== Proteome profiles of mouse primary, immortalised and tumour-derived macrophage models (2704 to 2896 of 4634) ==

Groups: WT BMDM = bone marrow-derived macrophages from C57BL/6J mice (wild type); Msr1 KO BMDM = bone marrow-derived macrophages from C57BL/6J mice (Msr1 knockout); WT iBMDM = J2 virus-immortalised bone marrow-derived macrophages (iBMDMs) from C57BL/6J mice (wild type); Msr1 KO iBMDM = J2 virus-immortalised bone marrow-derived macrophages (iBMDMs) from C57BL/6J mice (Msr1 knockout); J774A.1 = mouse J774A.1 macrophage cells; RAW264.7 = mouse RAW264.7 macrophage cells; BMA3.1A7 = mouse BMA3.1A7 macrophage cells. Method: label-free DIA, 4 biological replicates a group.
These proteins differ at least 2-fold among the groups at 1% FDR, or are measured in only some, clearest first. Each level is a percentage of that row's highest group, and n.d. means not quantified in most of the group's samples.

gene_name,description,WT BMDM,Msr1 KO BMDM,WT iBMDM,Msr1 KO iBMDM,J774A.1,RAW264.7,BMA3.1A7
Nipsnap2,Protein NipSnap homolog 2,100,98,39,27,67,53,33
Q91WE4,UPF0729 protein C18orf32 homolog,55,100,20,30,32,13,28
Mfn2,Mitofusin-2,n.d.,25,46,100,65,25,n.d.
Xpo4,Exportin-4,30,32,96,100,22,93,30
Ranbp3,Ran-binding protein 3,38,39,68,62,63,72,100
Cab39,Calcium-binding protein 39,97,100,34,53,56,44,77
Riok1,Serine/threonine-protein kinase RIO1,22,n.d.,85,80,57,100,61
Zdhhc20,Palmitoyltransferase ZDHHC20,71,100,19,11,n.d.,n.d.,41
Psmf1,Proteasome inhibitor PI31 subunit,39,42,65,29,41,41,100
Mecr,"Enoyl-[acyl-carrier-protein] reductase, mitochondrial",36,34,83,100,49,63,57
Lss,Lanosterol synthase,44,36,87,91,100,75,41
Rab14,Ras-related protein Rab-14,100,97,52,48,67,50,43
Brpf1,Peregrin,45,53,38,31,100,38,19
Esf1,ESF1 homolog,n.d.,n.d.,99,76,71,49,100
Vps26b,Vacuolar protein sorting-associated protein 26B,91,100,56,53,29,43,60
Cd300ld3,CMRF35-like molecule 3,69,100,n.d.,n.d.,15,n.d.,n.d.
Gak,Cyclin-G-associated kinase,95,100,56,67,43,58,52
Ak3,"GTP:AMP phosphotransferase AK3, mitochondrial",68,51,73,100,89,59,32
Pisd,"Phosphatidylserine decarboxylase proenzyme, mitochondrial",29,34,57,100,51,24,60
Gfus,GDP-L-fucose synthase,98,100,77,64,37,59,63
Smc2,Structural maintenance of chromosomes protein 2,39,48,100,92,90,98,96
Acot8,Acyl-coenzyme A thioesterase 8,38,28,62,26,100,39,47
Myg1,MYG1 exonuclease,42,43,47,43,46,61,100
Rbmx,"RNA-binding motif protein, X chromosome",86,100,48,56,44,36,37
Mrpl24,Large ribosomal subunit protein uL24m,40,41,100,80,93,79,55
Naca,"Nascent polypeptide-associated complex subunit alpha, muscle-specific form",43,50,80,86,77,64,100
Mettl15,12S rRNA N(4)-cytidine methyltransferase METTL15,n.d.,n.d.,67,12,56,100,59
Tbck,TBC domain-containing protein kinase-like protein,100,98,30,33,45,52,39
Prkcd,Protein kinase C delta type,87,89,57,59,61,100,35
Tra2b,Transformer-2 protein homolog beta,44,47,77,83,100,87,78
Rtf1,RNA polymerase-associated protein RTF1 homolog,28,37,100,42,31,68,64
Ndufb1,NADH dehydrogenase [ubiquinone] 1 beta subcomplex subunit 1,100,73,56,30,34,14,54
Git1,ARF GTPase-activating protein GIT1,69,80,75,100,37,84,62
Ngrn,Neugrin,n.d.,n.d.,45,45,57,100,32
Mcfd2,Multiple coagulation factor deficiency protein 2 homolog,62,45,14,n.d.,n.d.,n.d.,100
Slc27a1,Long-chain fatty acid transport protein 1,100,76,53,24,28,37,46
Gpaa1,GPI-anchor transamidase component GPAA1,59,68,36,56,100,58,39
Ints6l,Integrator complex subunit 6-like,n.d.,41,26,38,100,53,43
Clic4,Chloride intracellular channel protein 4,98,89,48,47,100,92,49
Cacul1,CDK2-associated and cullin domain-containing protein 1,89,100,82,80,23,42,30
Strip1,Striatin-interacting protein 1,87,100,44,38,62,73,73
Pycr3,Pyrroline-5-carboxylate reductase 3,42,47,83,59,52,67,100
Airim,AFG2-interacting ribosome maturation factor,32,n.d.,43,n.d.,n.d.,26,100
Pc,"Pyruvate carboxylase, mitochondrial",30,29,55,71,63,54,100
Eif4g2,Eukaryotic translation initiation factor 4 gamma 2,43,47,54,60,61,52,100
Fam98b,Protein FAM98B,53,48,89,76,82,100,36
Smdt1,"Essential MCU regulator, mitochondrial",100,26,16,11,39,n.d.,24
Spp1,Osteopontin,75,70,44,13,n.d.,54,100
Stip1,Stress-induced-phosphoprotein 1,54,53,58,57,44,55,100
Alkbh3,Alpha-ketoglutarate-dependent dioxygenase alkB homolog 3,93,60,100,22,43,100,41
Dhx34,Probable ATP-dependent RNA helicase DHX34,n.d.,n.d.,80,100,15,68,67
Ccdc88b,Coiled-coil domain-containing protein 88B,65,67,67,56,33,94,100
Ran,GTP-binding nuclear protein Ran,45,46,86,91,54,85,100
Calcoco1,Calcium-binding and coiled-coil domain-containing protein 1,21,46,75,26,58,39,100
Oas1a,2'-5'-oligoadenylate synthase 1A,45,33,98,17,83,100,n.d.
Yy1,Transcriptional repressor protein YY1,74,65,33,61,83,73,100
Kiaa2013,Uncharacterized protein KIAA2013,86,100,30,32,51,52,39
Cyp51a1,Lanosterol 14-alpha demethylase,33,28,35,84,100,56,30
Rtn4ip1,"NAD(P)H oxidoreductase RTN4IP1, mitochondrial",46,100,73,91,23,69,26
Cep250,Centrosome-associated protein CEP250,37,57,31,49,78,60,100
Mcu,"Calcium uniporter protein, mitochondrial",82,100,40,27,67,66,54
Kif5b,Kinesin-1 heavy chain,97,100,47,59,57,89,55
Dnajc15,DnaJ homolog subfamily C member 15,n.d.,n.d.,22,100,n.d.,21,n.d.
Cep131,Centrosomal protein of 131 kDa,21,39,54,36,100,55,48
Pip5k1a,Phosphatidylinositol 4-phosphate 5-kinase type-1 alpha,33,25,100,52,65,66,91
Mcee,"Methylmalonyl-CoA epimerase, mitochondrial",86,92,100,63,24,31,52
Galt,Galactose-1-phosphate uridylyltransferase,n.d.,100,68,20,29,84,n.d.
Emd,Emerin,69,65,42,44,100,59,44
Ago1,Protein argonaute-1,100,95,n.d.,28,33,70,51
Mrpl10,Large ribosomal subunit protein uL10m,50,37,71,75,77,31,100
Hdac5,Histone deacetylase 5,95,100,55,16,n.d.,43,n.d.
Thumpd1,THUMP domain-containing protein 1,35,38,71,64,41,42,100
Kif15,Kinesin-like protein KIF15,20,27,81,90,100,96,82
Dnaja1,DnaJ homolog subfamily A member 1,38,50,62,100,64,67,81
Upf2,Regulator of nonsense transcripts 2,23,52,77,67,40,64,100
Gpn1,GPN-loop GTPase 1,29,n.d.,71,100,19,77,54
Daglb,Diacylglycerol lipase-beta,100,92,47,42,58,52,33
Cfdp1,Craniofacial development protein 1,28,31,62,50,33,48,100
Clspn,Claspin,n.d.,n.d.,17,55,100,19,58
Rmdn1,Regulator of microtubule dynamics protein 1,80,100,96,42,23,50,n.d.
Hspbap1,HSPB1-associated protein 1,n.d.,n.d.,25,40,n.d.,n.d.,100
Bicd1/Bicd2,Protein bicaudal D homolog 1,74,92,27,90,100,89,66
Stxbp2,Syntaxin-binding protein 2,100,98,45,44,47,59,56
Api5,Apoptosis inhibitor 5,50,55,81,56,63,63,100
Tubb6,Tubulin beta-6 chain,44,50,59,48,61,87,100
Prc1,Protein regulator of cytokinesis 1,38,26,18,45,100,21,29
Clp1,Polyribonucleotide 5'-hydroxyl-kinase Clp1,43,36,100,98,79,97,61
Kdm2a,Lysine-specific demethylase 2A,39,30,56,52,100,40,52
Uqcrfs1,"Cytochrome b-c1 complex subunit Rieske, mitochondrial",65,60,98,82,100,94,39
Nars1,"Asparagine--tRNA ligase, cytoplasmic",41,48,89,59,46,85,100
Mrfap1,MORF4 family-associated protein 1,29,22,77,33,34,16,100
Tut1,Speckle targeted PIP5K1A-regulated poly(A) polymerase,22,n.d.,61,100,46,49,80
Aurka,Aurora kinase A,n.d.,n.d.,43,51,100,14,40
Ncf2,Neutrophil cytosol factor 2,75,75,38,47,100,57,59
Cycs,"Cytochrome c, somatic",100,99,53,41,59,81,52
Rras,Ras-related protein R-Ras,87,84,19,n.d.,100,46,22
Dus1l,tRNA-dihydrouridine(16/17) synthase [NAD(P)(+)]-like,n.d.,n.d.,69,100,19,48,97
Sh3glb2,Endophilin-B2,100,75,67,71,36,76,63
Mrps14,Small ribosomal subunit protein uS14m,33,41,76,100,97,73,62
Cd93,Complement component C1q receptor,100,97,35,48,n.d.,n.d.,n.d.
Cnnm3,Metal transporter CNNM3,52,56,24,73,100,66,40
Pigs,GPI-anchor transamidase component PIGS,61,64,38,47,100,47,55
Nt5c3a,Cytosolic 5'-nucleotidase 3A,26,n.d.,52,100,79,42,46
Jade3,Protein Jade-3,n.d.,n.d.,100,93,24,74,53
Nutf2,Nuclear transport factor 2,57,56,57,41,29,52,100
Blmh,Bleomycin hydrolase,70,69,71,82,35,46,100
Lrch1,Leucine-rich repeat and calponin homology domain-containing protein 1,93,100,38,28,45,70,75
Cerk,Ceramide kinase,87,100,65,49,37,42,23
Prkch,Protein kinase C eta type,77,78,25,55,61,100,54
Bag1,BAG family molecular chaperone regulator 1,94,100,90,78,37,56,33
Hnrnpc,Heterogeneous nuclear ribonucleoproteins C1/C2,46,43,70,100,93,72,63
Szrd1,SUZ RNA-binding domain-containing,63,74,42,17,51,36,100
Mospd2,Motile sperm domain-containing protein 2,69,100,29,23,53,49,22
Actn4,Alpha-actinin-4,99,100,49,64,65,64,46
Srrm1,Serine/arginine repetitive matrix protein 1,41,40,69,91,100,74,42
Nudcd2,NudC domain-containing protein 2,51,39,82,66,57,100,100
Rab11b/Rab11a,Ras-related protein Rab-11B,97,99,48,48,100,48,47
Prorsd1,Prolyl-tRNA synthetase associated domain-containing protein 1,100,55,60,22,27,71,82
Tfam,"Transcription factor A, mitochondrial",42,40,100,72,49,73,64
Copg2,Coatomer subunit gamma-2,58,69,50,46,72,100,31
Snx27,Sorting nexin-27,55,60,100,60,38,63,58
Cyb5r4,Cytochrome b5 reductase 4,91,100,33,43,50,59,63
Gmds,"GDP-mannose 4,6 dehydratase",89,100,57,87,36,85,55
Tdrd7,Tudor domain-containing protein 7,53,100,23,21,48,89,n.d.
Kif3a,Kinesin-like protein KIF3A,76,86,100,44,21,31,n.d.
Exoc5,Exocyst complex component 5,100,88,29,42,43,49,44
Mycbp,c-Myc-binding protein,38,18,49,17,19,26,100
Rbm10,RNA-binding protein 10,48,46,82,93,64,100,86
Decr1,"2,4-dienoyl-CoA reductase [(3E)-enoyl-CoA-producing], mitochondrial",100,91,n.d.,n.d.,32,n.d.,n.d.
Gclc,Glutamate--cysteine ligase catalytic subunit,86,100,33,36,47,41,46
Taco1,Translational activator of cytochrome c oxidase 1,40,44,85,100,74,84,58
Znf800,Zinc finger protein 800,17,n.d.,30,81,100,38,60
Lamc1,Laminin subunit gamma-1,n.d.,n.d.,n.d.,64,100,14,n.d.
Acadm,"Medium-chain specific acyl-CoA dehydrogenase, mitochondrial",100,97,82,71,78,84,35
Pikfyve,1-phosphatidylinositol 3-phosphate 5-kinase,96,100,47,40,40,36,38
Cdc23,Cell division cycle protein 23 homolog,49,55,57,74,35,44,100
Ctnna1,Catenin alpha-1,80,100,40,29,74,33,78
Stk3,Serine/threonine-protein kinase 3,97,100,54,42,94,92,83
Kdm4a,Lysine-specific demethylase 4A,n.d.,n.d.,54,32,16,100,57
Dip2a,Disco-interacting protein 2 homolog A,68,100,44,13,n.d.,40,42
Manf,Mesencephalic astrocyte-derived neurotrophic factor,98,82,41,52,100,80,82
Ccdc134,Coiled-coil domain-containing protein 134,44,38,37,34,100,43,38
Glipr1,Glioma pathogenesis-related protein 1,79,95,23,91,100,57,19
Abcb6,ATP-binding cassette sub-family B member 6,22,25,21,25,100,23,31
Rangap1,Ran GTPase-activating protein 1,37,37,65,89,100,49,50
D17h6s53e,Uncharacterized protein C6orf47 homolog,82,100,39,33,70,34,30
Fadd,FAS-associated death domain protein,92,100,52,35,44,46,72
Hgs,Hepatocyte growth factor-regulated tyrosine kinase substrate,100,95,44,44,38,51,41
Rab43,Ras-related protein Rab-43,88,100,16,n.d.,62,32,n.d.
Tpst2,Protein-tyrosine sulfotransferase 2,48,53,21,39,100,26,26
Pafah1b3,Platelet-activating factor acetylhydrolase IB subunit alpha1,96,100,n.d.,n.d.,34,92,n.d.
Pde4dip,Myomegalin,n.d.,n.d.,19,n.d.,29,100,51
Gatc,"Glutamyl-tRNA(Gln) amidotransferase subunit C, mitochondrial",73,97,46,30,16,20,100
Os9,Protein OS-9,100,91,45,57,65,61,40
Atxn3,Ataxin-3,100,95,72,53,34,66,60
Slc25a13,"Electrogenic aspartate/glutamate antiporter SLC25A13, mitochondrial",57,52,93,43,100,70,93
Pstpip2,Proline-serine-threonine phosphatase-interacting protein 2,32,23,n.d.,n.d.,n.d.,100,n.d.
Cct8,T-complex protein 1 subunit theta,48,52,76,86,62,78,100
Anln,Anillin,n.d.,16,28,50,100,28,32
Nup214,Nuclear pore complex protein Nup214,39,45,74,100,77,70,86
Gosr2,Golgi SNAP receptor complex member 2,100,88,42,49,57,46,62
Ints6,Integrator complex subunit 6,30,n.d.,100,94,71,83,81
Ddx55,ATP-dependent RNA helicase DDX55,n.d.,n.d.,100,100,27,74,89
Pcbd2,Pterin-4-alpha-carbinolamine dehydratase 2,100,75,62,47,24,47,55
Bag3,BAG family molecular chaperone regulator 3,100,86,30,42,27,30,37
Trim56,E3 ubiquitin-protein ligase TRIM56,60,72,71,22,56,100,67
Tomm70,Mitochondrial import receptor subunit TOM70,47,46,68,100,97,60,94
Aph1a,Gamma-secretase subunit APH-1A,100,53,23,28,47,8,n.d.
Dhcr24,Delta(24)-sterol reductase,100,94,n.d.,17,n.d.,n.d.,n.d.
Cbr4,3-oxoacyl-[acyl-carrier-protein] reductase,65,62,100,72,89,83,20
Ifi44,Interferon-induced protein 44,n.d.,n.d.,n.d.,n.d.,16,100,n.d.
Mrpl12,Large ribosomal subunit protein bL12m,56,32,100,31,26,25,99
Tnpo1,Transportin-1,47,50,62,79,46,61,100
Aifm1,"Apoptosis-inducing factor 1, mitochondrial",48,45,92,99,65,100,63
Csf2rb2/Csf2rb,Interleukin-3 receptor class 2 subunit beta,100,64,10,n.d.,n.d.,n.d.,n.d.
Esrra,Steroid hormone receptor ERR1,n.d.,n.d.,10,29,n.d.,22,100
Virma,Protein virilizer homolog,34,36,57,63,100,66,40
Cwf19l1,CWF19-like protein 1,40,39,82,100,61,59,96
Sf3b1,Splicing factor 3B subunit 1,47,49,62,70,100,58,86
Rps6ka1,Ribosomal protein S6 kinase alpha-1,95,100,62,43,57,47,94
Tmem209,Transmembrane protein 209,n.d.,n.d.,58,66,100,57,33
Atp5f1d,"ATP synthase F(1) complex subunit delta, mitochondrial",88,84,100,67,42,52,77
Pex5,Peroxisomal targeting signal 1 receptor,100,79,71,59,52,42,25
Acads,"Short-chain specific acyl-CoA dehydrogenase, mitochondrial",85,91,93,100,35,69,55
Cstf2,Cleavage stimulation factor subunit 2,21,24,49,30,27,16,100
Ap5z1,AP-5 complex subunit zeta-1,60,42,100,73,22,48,26
Mgme1,Mitochondrial genome maintenance exonuclease 1,n.d.,n.d.,100,81,37,28,32
Vps11,Vacuolar protein sorting-associated protein 11 homolog,100,90,79,54,40,63,47
Ccs,Copper chaperone for superoxide dismutase,38,45,100,67,62,96,57
Arpc3,Actin-related protein 2/3 complex subunit 3,100,60,26,37,40,29,48
Isoc1,Isochorismatase domain-containing protein 1,57,58,72,77,41,100,47
Yipf4,Protein YIPF4,49,64,46,72,87,100,38
Vps35l,VPS35 endosomal protein-sorting factor-like,100,66,69,55,21,45,47